Microglia from wild-type and APPPS1 mice given spermidine or water

Microglia were isolated with CD11b magnetic beads from the brains of male wild-type and APPPS1 mice at 180 days of age. APPPS1 mice carry human APP with the Swedish mutation and a mutant presenilin 1, and they develop amyloid plaques with strong microglial activation. From 30 days of age, half of each genotype received 3 mM spermidine in the drinking water. Spermidine is an endogenous polyamine that activates autophagy, and the rest of the mice drank plain water.

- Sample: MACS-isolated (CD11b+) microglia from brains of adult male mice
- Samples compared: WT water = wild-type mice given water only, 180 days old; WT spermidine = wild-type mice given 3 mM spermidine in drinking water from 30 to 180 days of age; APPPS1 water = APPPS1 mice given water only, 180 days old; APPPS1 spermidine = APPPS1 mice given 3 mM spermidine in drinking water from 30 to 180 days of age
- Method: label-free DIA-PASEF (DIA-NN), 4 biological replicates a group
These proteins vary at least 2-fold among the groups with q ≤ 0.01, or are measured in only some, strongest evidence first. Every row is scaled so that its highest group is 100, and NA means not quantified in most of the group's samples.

Gene	WT water	WT spermidine	APPPS1 water	APPPS1 spermidine
Apoe	1	1	95	100
Mdk	<1	<1	90	100
Ptn	3	4	100	99
Vtn	2	2	100	89
Cst7	1	NA	79	100
Itgax	8	7	96	100
Sod3	3	NA	100	99
Agrn	6	5	82	100
Astn2	2	18	100	93
Lrrtm1	3	5	100	98
Clcn6	15	20	100	91
Olfm1	11	15	100	90
Rundc3a	7	9	100	95
Hapln1	14	18	96	100
Ankh	17	18	100	91
Arfgef3	14	15	90	100
Ncan	17	14	100	97
Nrxn1	16	23	100	100
Slit3	26	8	100	99
Slit2	7	NA	94	100
Sdcbp	15	13	89	100
Myo1e	21	18	100	96
Axl	25	21	100	95
Nell2	19	24	100	94
Lgals3bp	25	31	100	95
Ndp	11	11	69	100
Sidt1	NA	12	82	100
Clec7a	10	10	100	65
Fgf2	12	21	85	100
Brinp1	NA	9	100	81
Ttyh3	23	24	100	99
Fgb	13	13	100	78
Htra1	17	17	88	100
Dnase1	13	6	100	65
Tspan7	20	32	92	100
App	20	22	98	100
Ifit3	24	27	92	100
Clu	27	25	100	93
Lgals3	15	26	100	67
Ttyh1	20	25	100	83
Adss1	26	28	100	93
Fabp3	21	35	98	100
Edil3	28	34	100	100
Fgg	19	18	100	92
Camkv	22	25	100	98
Dynlrb1	10	35	81	100
Actr3b	23	27	96	100
Fga	13	30	92	100
Olfm2	23	24	93	100
Abca3	28	33	100	98
Tmem132a	34	25	94	100
Itm2c	34	38	100	96
Bdnf	16	NA	94	100
Spock1	11	23	82	100
Capg	30	31	100	91
Serinc1	24	34	100	87
St14	NA	14	100	92
Atp9a	26	35	98	100
Acaca	32	37	100	97
Gfap	25	32	98	100
Syt11	27	29	94	100
Acacb/Acaca	28	41	100	93
Slc2a6	12	30	100	100
Serpine2	34	35	98	100
Stard10	33	32	95	100
Trem2	25	20	81	100
Cpt1c	20	38	100	90
C1ql3	17	NA	100	100
Gpr37l1	30	25	100	99
Nop10	32	33	99	100
Nrp1	29	31	90	100
Iqsec2	39	41	100	99
Creb1	100	39	14	25
Arf3/Arf1	18	23	75	100
Hmga1	100	77	25	30
C1qtnf4	30	35	100	93
Dok3	100	90	26	27
Rundc3b	NA	22	98	100
Acta1/Actc1/Acta2	97	100	35	24
Cd180	31	28	100	77
Fabp5	20	29	96	100
Tmem63b	31	33	100	100
Bace1	35	36	96	100
Clip3	29	38	82	100
Syt5	32	37	100	97
Krt19/Krt18	100	60	29	18
Anxa1	100	89	36	24
Csf2ra	34	27	89	100
Plgrkt	39	35	99	100
Cd63	15	34	90	100
Prdx4	28	35	100	84
Sorcs2	36	41	100	87
Tgm2	100	95	44	34
Sephs2	97	100	42	33
Slit1	30	42	96	100
Lgi4	16	16	97	100
Syt13	23	32	69	100
Lgi1	29	36	100	96
Palld	100	97	40	35
Tub	23	28	100	96
Kynu	20	NA	100	86
Ifi204	28	31	100	89
Cbr2	100	94	40	28
Adgre1	100	75	32	33
Mrc1	100	96	45	39
Pik3ap1	100	87	32	31
Plbd1	100	88	34	29
Nckap5l	100	27	68	93
Tpd52	34	38	77	100
Mfge8	45	39	100	96
Ltc4s	100	49	34	25
Baiap2	33	44	83	100
Bag4	23	39	68	100
Tnfrsf1b	100	60	26	51
Soat1	37	26	100	90
Ranbp6	26	40	79	100
Cstb	27	60	100	96
Mustn1	100	83	24	24
Mylk	96	100	43	33
Csrp2	100	80	36	38
Serpina3n	22	42	88	100
Cd22	40	33	100	96
Clec10a	93	100	39	41
Itpr3	100	90	49	43
Nptx1	27	36	99	100
Mfsd5	100	19	35	30
Ly86	32	44	100	90
Tprkb	35	83	100	82
Chst2	34	38	88	100
Slc11a2	46	39	100	99
Gdap2	41	40	95	100
Cadm1	31	35	100	92
Nceh1	40	44	100	91
Rufy2	47	42	100	99
Acss3	100	61	29	25
Slc6a17	34	42	90	100
Oas1a	35	30	100	81
Gal3st3	NA	27	91	100
Ftl1	31	48	91	100
Tmem119	100	71	27	33
Adgrl1	29	30	85	100
Cd68	55	33	100	71
Cd163	100	89	31	30
Atp4a	38	100	38	22
Stab1	96	100	40	40
C4b	33	44	100	86
Tpm2	91	100	38	43
Gusb	41	40	100	88
H2-L/H2-D1	45	43	100	97
Cd177	100	96	42	26
Rdh5	100	57	42	23
Hexa	41	42	100	79
Arhgap26	38	51	100	100
Ltf	100	84	45	27
Gpr84	38	32	100	76
Nrbf2	28	35	74	100
F13a1	97	100	47	37
Slc22a17	64	37	97	100
Atp2a3	100	92	56	40
Aoc3	98	100	50	38
Mpeg1	42	37	100	92
Myl9	100	92	39	38
Slc19a1	100	47	34	NA
Ap2s1	27	55	100	80
Xrcc5	100	86	38	42
Des	100	87	37	34
Naaa	90	100	41	42
Crybb1	100	84	39	36
Dkc1	49	43	100	100
Ctbs	84	100	40	41
Ly9	65	27	77	100
Megf10	29	47	84	100
Kcnj2	30	37	99	100
Ptprs	34	47	93	100
Ifit1	32	47	100	88
Arl8a	42	47	100	84
Txnip	100	74	45	30
Mpo	100	99	48	26
Tagln3	34	40	78	100
Borcs8	39	41	85	100
Abhd15	100	77	43	36
Myof	98	100	52	40
Spon1	36	37	86	100
Crebrf	100	71	35	47
Nrxn2	44	42	92	100
Myh11	93	100	45	41
Phyhd1	100	91	50	40
Tagln	93	100	44	39
Slc2a13	28	31	89	100
Krt18	100	62	33	28
C1qc	49	45	100	100
Atp8a1	43	51	100	93
Dapp1	100	92	45	44
C1qb	52	42	100	96
Tollip	41	62	100	91
Flna	95	100	43	41
Arpc5l	37	55	95	100
Srpk2	40	41	99	100
Svop	34	45	92	100
Mif	36	46	100	91
Ada	95	100	46	46
Lingo1	38	48	93	100
Elavl3	NA	100	34	61
Pip4p2	50	47	100	93
Dab2	100	97	45	43
Itfg1	45	53	94	100
Pde3a	100	71	40	32
Vcan	39	44	98	100
Atp6v0d1	39	51	100	78
Bola2	34	44	100	88
Alpl	96	100	43	40
Smpd1	100	83	40	42
Ptgfrn	45	44	100	85
U2af1	100	93	44	40
Lbr	90	100	43	37
Nup35	100	81	33	37
Stmn3	35	61	100	92
Nptxr	39	40	96	100
Epha4	34	50	100	95
Scg3	37	46	74	100
Trpv4	100	62	34	31
Tmem256	NA	35	71	100
Clstn3	43	42	89	100
Ptprn2	33	34	87	100
Smurf1	40	40	100	94
Mical1	50	44	100	94
P2ry12	100	86	46	39
Ifi211/Ifi205a	37	45	100	76
Bloc1s1	49	40	91	100
Pdlim7	100	83	42	33
Taf8	100	87	34	56
Unc93b1	100	89	41	40
Fdps	43	53	99	100
B2m	37	47	86	100
Sorbs2	100	93	43	43
Glb1	47	52	100	88
Copa	51	47	100	86
Ggh	100	94	50	52
Haao	43	42	100	94
Surf4	38	52	100	90
Elmo2	44	57	95	100
Wdr48	47	54	100	100
Aplp2	35	41	94	100
Alox5ap	100	71	52	37
Psat1	38	48	100	93
Acan	41	35	68	100
Gas7	40	44	96	100
Csnk2b	40	55	100	98
Slc17a5	49	50	95	100
Stat1	52	47	100	88
Ttc39c	37	57	94	100
Cpq	100	89	48	48
Hapln4	44	44	90	100
Khdrbs3	85	100	41	41
Adgrl3	37	44	83	100
Pip4k2c	46	56	100	94
Eif2ak2	69	44	100	94
Dnajb14	45	49	96	100
Atp6v0a1	38	55	100	80
Ehd2	97	100	54	46
Clcn3	49	52	100	99
Spin1	100	81	39	41
Ctsz	46	48	100	95
Vrk1	77	100	49	47
Syk	100	96	59	47
Grm3	42	57	100	88
Cd48	47	45	100	78
C1qa	45	44	96	100
Agmo	100	68	53	47
Tlr2	45	43	100	84
Cp	94	100	52	48
Ddx3x	44	52	100	83
Slc16a3	47	40	100	79
Btbd17	44	57	96	100
Gfpt1	54	48	100	88
Slfn5	43	51	100	90
Rragd	47	40	97	100
Naga	98	100	64	48
Tm6sf1	100	79	43	41
Sntb1	100	72	47	49
Slc14a1	55	42	100	90
Champ1	100	73	42	52
Ubl4a	47	58	87	100
Pde3b	100	81	46	52
Banf1	47	75	100	100
Tmem176b	41	42	100	82
Rapgef5	100	70	44	45
Clcn4	50	60	100	98
Nefh	100	87	47	56
Parp3	100	98	46	48
H2-K1	49	60	100	92
Rsu1	100	77	54	43
Syngr1	49	52	88	100
Rbbp4	93	100	53	47
Capn1	50	66	100	90
Eps8l2	100	75	52	48
Epha2	100	85	49	48
Itgb4	100	98	50	53
Pdcd6	44	76	100	75
Scai	47	48	100	95
Cbx8	93	100	55	47
Nrcam	45	50	80	100
Itga7	100	95	58	50
Grap	61	100	46	54
Ddx31	48	46	100	96
Stx3	49	72	86	100
Pabpn1l/Pabpn1	100	97	52	50
Fgd2	100	81	51	48
Hnrnpa2b1	100	91	54	47
Abcd2	59	49	100	84
Itprid2	100	80	49	53
Coa3	60	50	100	95
Eef2k	100	84	48	50
Rexo4	100	82	50	58

Apolipoprotein E, cystatin F (Cst7), integrin alpha-X (Itgax), Axl, Clec7a and Lgals3bp are all highest in the APPPS1 groups, the classic disease-associated microglia signature that forms around amyloid plaques. Spermidine lowers only some of them, such as Clec7a. Neuronal and extracellular-matrix proteins such as neurocan, Hapln1, neurexin-1, midkine and pleiotrophin also rise in APPPS1 microglia. Midkine and pleiotrophin are known plaque-associated proteins, and these rises probably reflect engulfed or adherent plaque or neural material rather than microglial synthesis.